## Urinary metabolites in people with advanced lung cancer by time before death (HILIC LC-MS, positive mode)

Inpatients with incurable lung cancer gave spot urine samples, and each patient's sample nearest to death was grouped by weeks before death, which was determined afterwards. Each group therefore contains different patients. Samples were collected at no fixed time and without adjustment for urine concentration. Patients received varying palliative medications.

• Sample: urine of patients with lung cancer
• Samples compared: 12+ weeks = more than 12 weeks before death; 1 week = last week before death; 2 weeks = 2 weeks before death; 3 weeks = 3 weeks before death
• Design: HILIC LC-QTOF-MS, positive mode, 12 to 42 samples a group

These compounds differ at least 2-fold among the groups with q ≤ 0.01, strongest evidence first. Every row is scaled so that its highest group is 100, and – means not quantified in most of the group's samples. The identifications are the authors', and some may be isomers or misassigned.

| name | 12+ weeks | 1 week | 2 weeks | 3 weeks |
| --- | --- | --- | --- | --- |
| Creatine | 15 | 100 | 51 | 49 |
| Sarcosine | 19 | 100 | 43 | 47 |
| Paraxanthine | 100 | 17 | 55 | 34 |
| Epinephrine | 23 | 80 | 100 | 86 |
| Tryptamine | 100 | 22 | 45 | 74 |
| NAD+ | 47 | 100 | 43 | 61 |
| Carnitine | 17 | 42 | 100 | 38 |
| Arabinose | 34 | 100 | 51 | 70 |
| 5'-Methylthioadenosine | 39 | 70 | 91 | 100 |
| Serotonin | 100 | 41 | 49 | 74 |

Epinephrine is much lower more than twelve weeks before death than in any of the final three weeks, and peaks two weeks before death, pointing to a stress response late in life. Creatine and sarcosine are highest in the final week. Paraxanthine, the main caffeine metabolite, is highest far from death, consistent with declining intake.